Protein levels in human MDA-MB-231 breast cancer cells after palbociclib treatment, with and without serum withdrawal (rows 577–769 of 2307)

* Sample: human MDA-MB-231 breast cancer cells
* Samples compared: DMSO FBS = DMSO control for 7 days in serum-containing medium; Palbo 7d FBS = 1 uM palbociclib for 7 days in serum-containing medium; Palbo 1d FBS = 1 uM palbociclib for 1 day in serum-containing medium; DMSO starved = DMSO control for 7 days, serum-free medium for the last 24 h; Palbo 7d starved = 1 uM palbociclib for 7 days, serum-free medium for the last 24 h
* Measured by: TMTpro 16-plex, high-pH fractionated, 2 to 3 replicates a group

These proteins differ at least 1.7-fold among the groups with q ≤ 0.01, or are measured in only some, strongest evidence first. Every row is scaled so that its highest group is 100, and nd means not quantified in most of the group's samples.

* GABARAPL2; DMSO FBS = 46, Palbo 7d FBS = 100, Palbo 1d FBS = 47, DMSO starved = 36, Palbo 7d starved = 62
* EED; DMSO FBS = 100, Palbo 7d FBS = 43, Palbo 1d FBS = 71, DMSO starved = 92, Palbo 7d starved = 42
* PXDN; DMSO FBS = 42, Palbo 7d FBS = 100, Palbo 1d FBS = 50, DMSO starved = 48, Palbo 7d starved = 95
* CIT; DMSO FBS = 100, Palbo 7d FBS = 47, Palbo 1d FBS = 48, DMSO starved = 95, Palbo 7d starved = 43
* ABCA1; DMSO FBS = 33, Palbo 7d FBS = 100, Palbo 1d FBS = 32, DMSO starved = 32, Palbo 7d starved = 75
* CBX3; DMSO FBS = 100, Palbo 7d FBS = 38, Palbo 1d FBS = 72, DMSO starved = 90, Palbo 7d starved = 42
* PES1; DMSO FBS = 100, Palbo 7d FBS = 42, Palbo 1d FBS = 96, DMSO starved = 81, Palbo 7d starved = 44
* MMAB; DMSO FBS = 43, Palbo 7d FBS = 98, Palbo 1d FBS = 44, DMSO starved = 52, Palbo 7d starved = 100
* EXOSC6; DMSO FBS = 100, Palbo 7d FBS = 39, Palbo 1d FBS = 90, DMSO starved = 91, Palbo 7d starved = 40
* ZCCHC7; DMSO FBS = 89, Palbo 7d FBS = 41, Palbo 1d FBS = 100, DMSO starved = 83, Palbo 7d starved = 43
* EXOSC9; DMSO FBS = 100, Palbo 7d FBS = 42, Palbo 1d FBS = 84, DMSO starved = 85, Palbo 7d starved = 42
* TPM1; DMSO FBS = 47, Palbo 7d FBS = 99, Palbo 1d FBS = 48, DMSO starved = 43, Palbo 7d starved = 100
* TAP1; DMSO FBS = 43, Palbo 7d FBS = 100, Palbo 1d FBS = 44, DMSO starved = 46, Palbo 7d starved = 94
* AHNAK2; DMSO FBS = 42, Palbo 7d FBS = 99, Palbo 1d FBS = 50, DMSO starved = 47, Palbo 7d starved = 100
* CDC73; DMSO FBS = 100, Palbo 7d FBS = 43, Palbo 1d FBS = 85, DMSO starved = 88, Palbo 7d starved = 43
* PLXND1; DMSO FBS = 41, Palbo 7d FBS = 100, Palbo 1d FBS = 36, DMSO starved = 51, Palbo 7d starved = 78
* ACTL6A; DMSO FBS = 100, Palbo 7d FBS = 41, Palbo 1d FBS = 85, DMSO starved = 91, Palbo 7d starved = 42
* CHLSN; DMSO FBS = 100, Palbo 7d FBS = 41, Palbo 1d FBS = 96, DMSO starved = 96, Palbo 7d starved = 43
* IRF2BPL; DMSO FBS = 60, Palbo 7d FBS = 41, Palbo 1d FBS = 56, DMSO starved = 100, Palbo 7d starved = 47
* RRP9; DMSO FBS = 100, Palbo 7d FBS = 41, Palbo 1d FBS = 98, DMSO starved = 80, Palbo 7d starved = 44
* EXOSC1; DMSO FBS = 100, Palbo 7d FBS = 42, Palbo 1d FBS = 89, DMSO starved = 92, Palbo 7d starved = 42
* PCSK9; DMSO FBS = 40, Palbo 7d FBS = 100, Palbo 1d FBS = 38, DMSO starved = 74, Palbo 7d starved = 78
* SFT2D2; DMSO FBS = 46, Palbo 7d FBS = 100, Palbo 1d FBS = 39, DMSO starved = 45, Palbo 7d starved = 75
* HMMR; DMSO FBS = 100, Palbo 7d FBS = 38, Palbo 1d FBS = 42, DMSO starved = 78, Palbo 7d starved = 39
* OAS2; DMSO FBS = 38, Palbo 7d FBS = 84, Palbo 1d FBS = 41, DMSO starved = 45, Palbo 7d starved = 100
* AMPD3; DMSO FBS = 34, Palbo 7d FBS = 100, Palbo 1d FBS = 35, DMSO starved = 42, Palbo 7d starved = 95
* BCCIP; DMSO FBS = 100, Palbo 7d FBS = 37, Palbo 1d FBS = 100, DMSO starved = 82, Palbo 7d starved = 40
* RAB11FIP5; DMSO FBS = 33, Palbo 7d FBS = 98, Palbo 1d FBS = 34, DMSO starved = 32, Palbo 7d starved = 100
* GNL2; DMSO FBS = 100, Palbo 7d FBS = 46, Palbo 1d FBS = 84, DMSO starved = 79, Palbo 7d starved = 42
* SLX9; DMSO FBS = 100, Palbo 7d FBS = 41, Palbo 1d FBS = 83, DMSO starved = 81, Palbo 7d starved = 42
* EXOSC10; DMSO FBS = 100, Palbo 7d FBS = 43, Palbo 1d FBS = 86, DMSO starved = 93, Palbo 7d starved = 42
* IFIT1; DMSO FBS = 40, Palbo 7d FBS = 99, Palbo 1d FBS = 48, DMSO starved = 53, Palbo 7d starved = 100
* SPANXC; DMSO FBS = 40, Palbo 7d FBS = 100, Palbo 1d FBS = 39, DMSO starved = 49, Palbo 7d starved = 99
* TMEM120A; DMSO FBS = 42, Palbo 7d FBS = 100, Palbo 1d FBS = 51, DMSO starved = 47, Palbo 7d starved = 96
* GRWD1; DMSO FBS = 100, Palbo 7d FBS = 41, Palbo 1d FBS = 94, DMSO starved = 80, Palbo 7d starved = 42
* NFIC; DMSO FBS = 100, Palbo 7d FBS = 44, Palbo 1d FBS = 80, DMSO starved = 92, Palbo 7d starved = 43
* CDC42BPA; DMSO FBS = 43, Palbo 7d FBS = 92, Palbo 1d FBS = 45, DMSO starved = 53, Palbo 7d starved = 100
* CST2; DMSO FBS = 35, Palbo 7d FBS = 86, Palbo 1d FBS = 29, DMSO starved = 36, Palbo 7d starved = 100
* RB1; DMSO FBS = 99, Palbo 7d FBS = 46, Palbo 1d FBS = 59, DMSO starved = 100, Palbo 7d starved = 43
* ZNF277; DMSO FBS = 100, Palbo 7d FBS = 40, Palbo 1d FBS = 89, DMSO starved = 73, Palbo 7d starved = 39
* CRIPT; DMSO FBS = 99, Palbo 7d FBS = 37, Palbo 1d FBS = 100, DMSO starved = 99, Palbo 7d starved = 42
* WDR43; DMSO FBS = 100, Palbo 7d FBS = 42, Palbo 1d FBS = 100, DMSO starved = 74, Palbo 7d starved = 40
* TXNL4B; DMSO FBS = 100, Palbo 7d FBS = 41, Palbo 1d FBS = 83, DMSO starved = 86, Palbo 7d starved = 44
* FAM114A1; DMSO FBS = 35, Palbo 7d FBS = 94, Palbo 1d FBS = 45, DMSO starved = 46, Palbo 7d starved = 100
* VAT1; DMSO FBS = 43, Palbo 7d FBS = 91, Palbo 1d FBS = 46, DMSO starved = 48, Palbo 7d starved = 100
* RFTN1; DMSO FBS = 51, Palbo 7d FBS = 100, Palbo 1d FBS = 54, DMSO starved = 42, Palbo 7d starved = 85
* NPC1; DMSO FBS = 48, Palbo 7d FBS = 100, Palbo 1d FBS = 43, DMSO starved = 49, Palbo 7d starved = 92
* EIF4A3; DMSO FBS = 100, Palbo 7d FBS = 40, Palbo 1d FBS = 87, DMSO starved = 84, Palbo 7d starved = 43
* ZGPAT; DMSO FBS = 98, Palbo 7d FBS = 43, Palbo 1d FBS = 91, DMSO starved = 100, Palbo 7d starved = 45
* CKAP4; DMSO FBS = 36, Palbo 7d FBS = 91, Palbo 1d FBS = 38, DMSO starved = 37, Palbo 7d starved = 100
* RCC2; DMSO FBS = 100, Palbo 7d FBS = 42, Palbo 1d FBS = 90, DMSO starved = 97, Palbo 7d starved = 47
* MAP2; DMSO FBS = 44, Palbo 7d FBS = 95, Palbo 1d FBS = 36, DMSO starved = 48, Palbo 7d starved = 100
* RBPMS; DMSO FBS = 48, Palbo 7d FBS = 100, Palbo 1d FBS = 42, DMSO starved = 47, Palbo 7d starved = 100
* SLC39A8; DMSO FBS = 55, Palbo 7d FBS = 100, Palbo 1d FBS = 37, DMSO starved = 42, Palbo 7d starved = 75
* PTMA; DMSO FBS = 100, Palbo 7d FBS = 29, Palbo 1d FBS = 80, DMSO starved = 98, Palbo 7d starved = 38
* GALM; DMSO FBS = 42, Palbo 7d FBS = 87, Palbo 1d FBS = 49, DMSO starved = 54, Palbo 7d starved = 100
* UTP15; DMSO FBS = 100, Palbo 7d FBS = 41, Palbo 1d FBS = 97, DMSO starved = 79, Palbo 7d starved = 42
* NCAPD3; DMSO FBS = 100, Palbo 7d FBS = 43, Palbo 1d FBS = 55, DMSO starved = 89, Palbo 7d starved = 43
* TDP1; DMSO FBS = 98, Palbo 7d FBS = 41, Palbo 1d FBS = 88, DMSO starved = 100, Palbo 7d starved = 41
* RBL1; DMSO FBS = 100, Palbo 7d FBS = 44, Palbo 1d FBS = 45, DMSO starved = 94, Palbo 7d starved = 43
* RAD21; DMSO FBS = 100, Palbo 7d FBS = 44, Palbo 1d FBS = 73, DMSO starved = 100, Palbo 7d starved = 44
* WAPL; DMSO FBS = 100, Palbo 7d FBS = 45, Palbo 1d FBS = 86, DMSO starved = 93, Palbo 7d starved = 44
* UTP11; DMSO FBS = 100, Palbo 7d FBS = 43, Palbo 1d FBS = 78, DMSO starved = 86, Palbo 7d starved = 44
* HDHD2; DMSO FBS = 42, Palbo 7d FBS = 89, Palbo 1d FBS = 48, DMSO starved = 47, Palbo 7d starved = 100
* ASAH1; DMSO FBS = 33, Palbo 7d FBS = 84, Palbo 1d FBS = 37, DMSO starved = 36, Palbo 7d starved = 100
* TCP11L2; DMSO FBS = 33, Palbo 7d FBS = 79, Palbo 1d FBS = 44, DMSO starved = 58, Palbo 7d starved = 100
* CD47; DMSO FBS = 45, Palbo 7d FBS = 97, Palbo 1d FBS = 41, DMSO starved = 46, Palbo 7d starved = 100
* CTU2; DMSO FBS = 100, Palbo 7d FBS = 43, Palbo 1d FBS = 98, DMSO starved = 80, Palbo 7d starved = 47
* DDB2; DMSO FBS = 72, Palbo 7d FBS = 41, Palbo 1d FBS = 60, DMSO starved = 100, Palbo 7d starved = 47
* SP2; DMSO FBS = 89, Palbo 7d FBS = 42, Palbo 1d FBS = 66, DMSO starved = 100, Palbo 7d starved = 43
* TAPBP; DMSO FBS = 44, Palbo 7d FBS = 99, Palbo 1d FBS = 44, DMSO starved = 51, Palbo 7d starved = 100
* GUK1; DMSO FBS = 43, Palbo 7d FBS = 97, Palbo 1d FBS = 47, DMSO starved = 45, Palbo 7d starved = 100
* KHDRBS3; DMSO FBS = 100, Palbo 7d FBS = 40, Palbo 1d FBS = 96, DMSO starved = 92, Palbo 7d starved = 48
* UXS1; DMSO FBS = 44, Palbo 7d FBS = 100, Palbo 1d FBS = 44, DMSO starved = 42, Palbo 7d starved = 90
* ALDH1B1; DMSO FBS = 43, Palbo 7d FBS = 94, Palbo 1d FBS = 43, DMSO starved = 37, Palbo 7d starved = 100
* RPA1; DMSO FBS = 97, Palbo 7d FBS = 43, Palbo 1d FBS = 75, DMSO starved = 100, Palbo 7d starved = 48
* RBIS; DMSO FBS = 85, Palbo 7d FBS = 41, Palbo 1d FBS = 100, DMSO starved = 79, Palbo 7d starved = 37
* RRP12; DMSO FBS = 97, Palbo 7d FBS = 41, Palbo 1d FBS = 100, DMSO starved = 78, Palbo 7d starved = 43
* FIGNL1; DMSO FBS = 100, Palbo 7d FBS = 44, Palbo 1d FBS = 57, DMSO starved = 80, Palbo 7d starved = 40
* BRCA1; DMSO FBS = 100, Palbo 7d FBS = 43, Palbo 1d FBS = 44, DMSO starved = 99, Palbo 7d starved = 45
* GRN; DMSO FBS = 40, Palbo 7d FBS = 90, Palbo 1d FBS = 45, DMSO starved = 47, Palbo 7d starved = 100
* BUB3; DMSO FBS = 100, Palbo 7d FBS = 41, Palbo 1d FBS = 77, DMSO starved = 78, Palbo 7d starved = 42
* FAM204A; DMSO FBS = 100, Palbo 7d FBS = 39, Palbo 1d FBS = 69, DMSO starved = 88, Palbo 7d starved = 44
* TBL3; DMSO FBS = 99, Palbo 7d FBS = 45, Palbo 1d FBS = 100, DMSO starved = 82, Palbo 7d starved = 44
* CD151; DMSO FBS = 36, Palbo 7d FBS = 100, Palbo 1d FBS = 36, DMSO starved = 36, Palbo 7d starved = 88
* CDKAL1; DMSO FBS = 100, Palbo 7d FBS = 45, Palbo 1d FBS = 90, DMSO starved = 89, Palbo 7d starved = 40
* LIN54; DMSO FBS = 99, Palbo 7d FBS = 41, Palbo 1d FBS = 66, DMSO starved = 100, Palbo 7d starved = 44
* METTL16; DMSO FBS = 100, Palbo 7d FBS = 44, Palbo 1d FBS = 98, DMSO starved = 90, Palbo 7d starved = 46
* RAD51; DMSO FBS = 100, Palbo 7d FBS = 49, Palbo 1d FBS = 42, DMSO starved = 89, Palbo 7d starved = 45
* KLF16; DMSO FBS = 100, Palbo 7d FBS = 40, Palbo 1d FBS = 78, DMSO starved = 77, Palbo 7d starved = 44
* WDR46; DMSO FBS = 100, Palbo 7d FBS = 42, Palbo 1d FBS = 79, DMSO starved = 82, Palbo 7d starved = 45
* NSUN5; DMSO FBS = 100, Palbo 7d FBS = 44, Palbo 1d FBS = 86, DMSO starved = 94, Palbo 7d starved = 47
* XPO5; DMSO FBS = 97, Palbo 7d FBS = 42, Palbo 1d FBS = 100, DMSO starved = 81, Palbo 7d starved = 42
* TOX2; DMSO FBS = 42, Palbo 7d FBS = 33, Palbo 1d FBS = 51, DMSO starved = 100, Palbo 7d starved = 46
* GALNS; DMSO FBS = 44, Palbo 7d FBS = 91, Palbo 1d FBS = 47, DMSO starved = 45, Palbo 7d starved = 100
* ZMYND11; DMSO FBS = 100, Palbo 7d FBS = 44, Palbo 1d FBS = 74, DMSO starved = 90, Palbo 7d starved = 45
* NHLRC3; DMSO FBS = 46, Palbo 7d FBS = 100, Palbo 1d FBS = 43, DMSO starved = 49, Palbo 7d starved = 96
* MRGBP; DMSO FBS = 95, Palbo 7d FBS = 46, Palbo 1d FBS = 75, DMSO starved = 100, Palbo 7d starved = 43
* EYA3; DMSO FBS = 100, Palbo 7d FBS = 42, Palbo 1d FBS = 95, DMSO starved = 90, Palbo 7d starved = 44
* AATF; DMSO FBS = 100, Palbo 7d FBS = 42, Palbo 1d FBS = 86, DMSO starved = 81, Palbo 7d starved = 45
* ITGA3; DMSO FBS = 45, Palbo 7d FBS = 100, Palbo 1d FBS = 50, DMSO starved = 44, Palbo 7d starved = 92
* ZNF644; DMSO FBS = 100, Palbo 7d FBS = 43, Palbo 1d FBS = 63, DMSO starved = 86, Palbo 7d starved = 45
* SMC2; DMSO FBS = 100, Palbo 7d FBS = 43, Palbo 1d FBS = 74, DMSO starved = 95, Palbo 7d starved = 43
* NFATC2IP; DMSO FBS = 100, Palbo 7d FBS = 46, Palbo 1d FBS = 70, DMSO starved = 98, Palbo 7d starved = 39
* FRA10AC1; DMSO FBS = 100, Palbo 7d FBS = 43, Palbo 1d FBS = 89, DMSO starved = 85, Palbo 7d starved = 41
* CDC5L; DMSO FBS = 100, Palbo 7d FBS = 42, Palbo 1d FBS = 77, DMSO starved = 89, Palbo 7d starved = 44
* SAP30BP; DMSO FBS = 100, Palbo 7d FBS = 42, Palbo 1d FBS = 85, DMSO starved = 88, Palbo 7d starved = 42
* ATP2B4; DMSO FBS = 43, Palbo 7d FBS = 100, Palbo 1d FBS = 45, DMSO starved = 54, Palbo 7d starved = 86
* IQGAP3; DMSO FBS = 92, Palbo 7d FBS = 44, Palbo 1d FBS = 64, DMSO starved = 100, Palbo 7d starved = 45
* DDX27; DMSO FBS = 100, Palbo 7d FBS = 41, Palbo 1d FBS = 93, DMSO starved = 87, Palbo 7d starved = 45
* CWC22; DMSO FBS = 100, Palbo 7d FBS = 47, Palbo 1d FBS = 95, DMSO starved = 93, Palbo 7d starved = 45
* ASTE1; DMSO FBS = 100, Palbo 7d FBS = 33, Palbo 1d FBS = 67, DMSO starved = 83, Palbo 7d starved = 40
* RBM22; DMSO FBS = 100, Palbo 7d FBS = 44, Palbo 1d FBS = 85, DMSO starved = 93, Palbo 7d starved = 48
* IGSF8; DMSO FBS = 45, Palbo 7d FBS = 100, Palbo 1d FBS = 38, DMSO starved = 45, Palbo 7d starved = 89
* RUNX1; DMSO FBS = 100, Palbo 7d FBS = 44, Palbo 1d FBS = 75, DMSO starved = 98, Palbo 7d starved = 49
* ADGRL3; DMSO FBS = 37, Palbo 7d FBS = 100, Palbo 1d FBS = 41, DMSO starved = 52, Palbo 7d starved = 94
* TTK; DMSO FBS = 100, Palbo 7d FBS = 46, Palbo 1d FBS = 45, DMSO starved = 83, Palbo 7d starved = 44
* ACSL3; DMSO FBS = 47, Palbo 7d FBS = 100, Palbo 1d FBS = 44, DMSO starved = 50, Palbo 7d starved = 91
* DDX50; DMSO FBS = 100, Palbo 7d FBS = 48, Palbo 1d FBS = 87, DMSO starved = 82, Palbo 7d starved = 42
* ODF2; DMSO FBS = 100, Palbo 7d FBS = 42, Palbo 1d FBS = 70, DMSO starved = 90, Palbo 7d starved = 45
* DDX47; DMSO FBS = 100, Palbo 7d FBS = 45, Palbo 1d FBS = 98, DMSO starved = 87, Palbo 7d starved = 45
* ING3; DMSO FBS = 100, Palbo 7d FBS = 40, Palbo 1d FBS = 74, DMSO starved = 97, Palbo 7d starved = 45
* SQSTM1; DMSO FBS = 46, Palbo 7d FBS = 100, Palbo 1d FBS = 40, DMSO starved = 46, Palbo 7d starved = 73
* F11R; DMSO FBS = 44, Palbo 7d FBS = 100, Palbo 1d FBS = 43, DMSO starved = 47, Palbo 7d starved = 71
* NOSIP; DMSO FBS = 100, Palbo 7d FBS = 42, Palbo 1d FBS = 96, DMSO starved = 94, Palbo 7d starved = 43
* ANXA4; DMSO FBS = 40, Palbo 7d FBS = 92, Palbo 1d FBS = 48, DMSO starved = 49, Palbo 7d starved = 100
* CABLES2; DMSO FBS = 100, Palbo 7d FBS = 40, Palbo 1d FBS = 100, DMSO starved = 84, Palbo 7d starved = 42
* DDX10; DMSO FBS = 100, Palbo 7d FBS = 45, Palbo 1d FBS = 96, DMSO starved = 78, Palbo 7d starved = 44
* ATP6V0A1; DMSO FBS = 45, Palbo 7d FBS = 100, Palbo 1d FBS = 48, DMSO starved = 46, Palbo 7d starved = 91
* LACTB; DMSO FBS = 45, Palbo 7d FBS = 97, Palbo 1d FBS = 48, DMSO starved = 46, Palbo 7d starved = 100
* BOP1; DMSO FBS = 100, Palbo 7d FBS = 41, Palbo 1d FBS = 99, DMSO starved = 78, Palbo 7d starved = 42
* AK4; DMSO FBS = 39, Palbo 7d FBS = 100, Palbo 1d FBS = 37, DMSO starved = 36, Palbo 7d starved = 97
* ELAC2; DMSO FBS = 100, Palbo 7d FBS = 41, Palbo 1d FBS = 95, DMSO starved = 88, Palbo 7d starved = 42
* GPKOW; DMSO FBS = 98, Palbo 7d FBS = 44, Palbo 1d FBS = 93, DMSO starved = 100, Palbo 7d starved = 47
* SDAD1; DMSO FBS = 100, Palbo 7d FBS = 44, Palbo 1d FBS = 100, DMSO starved = 85, Palbo 7d starved = 44
* SPIN1; DMSO FBS = 100, Palbo 7d FBS = 44, Palbo 1d FBS = 76, DMSO starved = 98, Palbo 7d starved = 49
* MCAM; DMSO FBS = 45, Palbo 7d FBS = 100, Palbo 1d FBS = 43, DMSO starved = 37, Palbo 7d starved = 83
* STS; DMSO FBS = 47, Palbo 7d FBS = 93, Palbo 1d FBS = 40, DMSO starved = 47, Palbo 7d starved = 100
* UTP4; DMSO FBS = 100, Palbo 7d FBS = 46, Palbo 1d FBS = 88, DMSO starved = 74, Palbo 7d starved = 44
* CCRL2; DMSO FBS = 40, Palbo 7d FBS = 100, Palbo 1d FBS = 47, DMSO starved = 49, Palbo 7d starved = 99
* ZBTB2; DMSO FBS = 100, Palbo 7d FBS = 41, Palbo 1d FBS = 81, DMSO starved = 92, Palbo 7d starved = 45
* BRIP1; DMSO FBS = 100, Palbo 7d FBS = 48, Palbo 1d FBS = 43, DMSO starved = 90, Palbo 7d starved = 45
* H2BC12L; DMSO FBS = 100, Palbo 7d FBS = 39, Palbo 1d FBS = 65, DMSO starved = 96, Palbo 7d starved = 39
* GTF3A; DMSO FBS = 88, Palbo 7d FBS = 40, Palbo 1d FBS = 100, DMSO starved = 81, Palbo 7d starved = 42
* PDCD11; DMSO FBS = 100, Palbo 7d FBS = 45, Palbo 1d FBS = 100, DMSO starved = 85, Palbo 7d starved = 46
* UTP3; DMSO FBS = 100, Palbo 7d FBS = 38, Palbo 1d FBS = 85, DMSO starved = 87, Palbo 7d starved = 44
* UTP23; DMSO FBS = 100, Palbo 7d FBS = 43, Palbo 1d FBS = 86, DMSO starved = 86, Palbo 7d starved = 43
* PHF19; DMSO FBS = 100, Palbo 7d FBS = 42, Palbo 1d FBS = 64, DMSO starved = 97, Palbo 7d starved = 44
* NIPSNAP1; DMSO FBS = 37, Palbo 7d FBS = 98, Palbo 1d FBS = 45, DMSO starved = 47, Palbo 7d starved = 100
* L1CAM; DMSO FBS = 41, Palbo 7d FBS = 100, Palbo 1d FBS = 46, DMSO starved = 45, Palbo 7d starved = 78
* TNFRSF21; DMSO FBS = 37, Palbo 7d FBS = 100, Palbo 1d FBS = 37, DMSO starved = 43, Palbo 7d starved = 68
* FOXP1; DMSO FBS = 91, Palbo 7d FBS = 41, Palbo 1d FBS = 68, DMSO starved = 100, Palbo 7d starved = 43
* IKBIP; DMSO FBS = 50, Palbo 7d FBS = 100, Palbo 1d FBS = 48, DMSO starved = 44, Palbo 7d starved = 98
* FAT3; DMSO FBS = 100, Palbo 7d FBS = 39, Palbo 1d FBS = 64, DMSO starved = 93, Palbo 7d starved = 34
* RPS19BP1; DMSO FBS = 100, Palbo 7d FBS = 41, Palbo 1d FBS = 81, DMSO starved = 93, Palbo 7d starved = 46
* PUM3; DMSO FBS = 100, Palbo 7d FBS = 43, Palbo 1d FBS = 84, DMSO starved = 76, Palbo 7d starved = 43
* RNF169; DMSO FBS = 100, Palbo 7d FBS = 42, Palbo 1d FBS = 61, DMSO starved = 87, Palbo 7d starved = 42
* NUMA1; DMSO FBS = 89, Palbo 7d FBS = 43, Palbo 1d FBS = 78, DMSO starved = 100, Palbo 7d starved = 45
* ZCCHC8; DMSO FBS = 100, Palbo 7d FBS = 47, Palbo 1d FBS = 83, DMSO starved = 99, Palbo 7d starved = 44
* PNISR; DMSO FBS = 100, Palbo 7d FBS = 45, Palbo 1d FBS = 87, DMSO starved = 96, Palbo 7d starved = 46
* MAN1B1; DMSO FBS = 49, Palbo 7d FBS = 100, Palbo 1d FBS = 53, DMSO starved = 45, Palbo 7d starved = 92
* PQBP1; DMSO FBS = 100, Palbo 7d FBS = 44, Palbo 1d FBS = 85, DMSO starved = 99, Palbo 7d starved = 47
* SRFBP1; DMSO FBS = 100, Palbo 7d FBS = 45, Palbo 1d FBS = 86, DMSO starved = 75, Palbo 7d starved = 44
* MECOM; DMSO FBS = 100, Palbo 7d FBS = 44, Palbo 1d FBS = 74, DMSO starved = 85, Palbo 7d starved = 44
* HMGN2; DMSO FBS = 81, Palbo 7d FBS = 30, Palbo 1d FBS = 68, DMSO starved = 100, Palbo 7d starved = 38
* GEMIN5; DMSO FBS = 92, Palbo 7d FBS = 44, Palbo 1d FBS = 100, DMSO starved = 76, Palbo 7d starved = 44
* IMPDH2; DMSO FBS = 94, Palbo 7d FBS = 38, Palbo 1d FBS = 100, DMSO starved = 73, Palbo 7d starved = 39
* EXOSC7; DMSO FBS = 100, Palbo 7d FBS = 44, Palbo 1d FBS = 96, DMSO starved = 92, Palbo 7d starved = 45
* TIPIN; DMSO FBS = 100, Palbo 7d FBS = 40, Palbo 1d FBS = 53, DMSO starved = 86, Palbo 7d starved = 41
* BRIX1; DMSO FBS = 100, Palbo 7d FBS = 39, Palbo 1d FBS = 82, DMSO starved = 78, Palbo 7d starved = 41
* WDR36; DMSO FBS = 100, Palbo 7d FBS = 45, Palbo 1d FBS = 97, DMSO starved = 82, Palbo 7d starved = 46
* CEBPZ; DMSO FBS = 100, Palbo 7d FBS = 43, Palbo 1d FBS = 96, DMSO starved = 86, Palbo 7d starved = 43
* CHD1; DMSO FBS = 100, Palbo 7d FBS = 46, Palbo 1d FBS = 80, DMSO starved = 86, Palbo 7d starved = 45
* HGSNAT; DMSO FBS = 40, Palbo 7d FBS = 100, Palbo 1d FBS = 44, DMSO starved = 47, Palbo 7d starved = 92
* ENDOD1; DMSO FBS = 45, Palbo 7d FBS = 100, Palbo 1d FBS = 48, DMSO starved = 46, Palbo 7d starved = 94
* RFC1; DMSO FBS = 100, Palbo 7d FBS = 46, Palbo 1d FBS = 74, DMSO starved = 99, Palbo 7d starved = 46
* OGFOD1; DMSO FBS = 100, Palbo 7d FBS = 46, Palbo 1d FBS = 95, DMSO starved = 81, Palbo 7d starved = 41
* SCARB2; DMSO FBS = 36, Palbo 7d FBS = 91, Palbo 1d FBS = 35, DMSO starved = 39, Palbo 7d starved = 100
* H2BC18; DMSO FBS = 95, Palbo 7d FBS = 36, Palbo 1d FBS = 69, DMSO starved = 100, Palbo 7d starved = 39
* MXRA7; DMSO FBS = 45, Palbo 7d FBS = 100, Palbo 1d FBS = 50, DMSO starved = 45, Palbo 7d starved = 96
* SYF2; DMSO FBS = 100, Palbo 7d FBS = 42, Palbo 1d FBS = 79, DMSO starved = 93, Palbo 7d starved = 46
* IL6ST; DMSO FBS = 50, Palbo 7d FBS = 100, Palbo 1d FBS = 43, DMSO starved = 55, Palbo 7d starved = 74
* PRPF38B; DMSO FBS = 100, Palbo 7d FBS = 42, Palbo 1d FBS = 94, DMSO starved = 87, Palbo 7d starved = 43
* PHAX; DMSO FBS = 100, Palbo 7d FBS = 43, Palbo 1d FBS = 85, DMSO starved = 90, Palbo 7d starved = 44
* MAGOH; DMSO FBS = 100, Palbo 7d FBS = 43, Palbo 1d FBS = 90, DMSO starved = 91, Palbo 7d starved = 45
* LBR; DMSO FBS = 100, Palbo 7d FBS = 47, Palbo 1d FBS = 82, DMSO starved = 97, Palbo 7d starved = 44
* SORBS2; DMSO FBS = 41, Palbo 7d FBS = 100, Palbo 1d FBS = 39, DMSO starved = 56, Palbo 7d starved = 98
* P4HA2; DMSO FBS = 47, Palbo 7d FBS = 100, Palbo 1d FBS = 48, DMSO starved = 44, Palbo 7d starved = 74
* SHFL; DMSO FBS = 41, Palbo 7d FBS = 86, Palbo 1d FBS = 45, DMSO starved = 50, Palbo 7d starved = 100
* PCYOX1; DMSO FBS = 41, Palbo 7d FBS = 97, Palbo 1d FBS = 43, DMSO starved = 46, Palbo 7d starved = 100
* H2AZ2; DMSO FBS = 93, Palbo 7d FBS = 21, Palbo 1d FBS = 78, DMSO starved = 100, Palbo 7d starved = 21
* CWC15; DMSO FBS = 100, Palbo 7d FBS = 44, Palbo 1d FBS = 90, DMSO starved = 91, Palbo 7d starved = 50
* RETSAT; DMSO FBS = 45, Palbo 7d FBS = 96, Palbo 1d FBS = 61, DMSO starved = 50, Palbo 7d starved = 100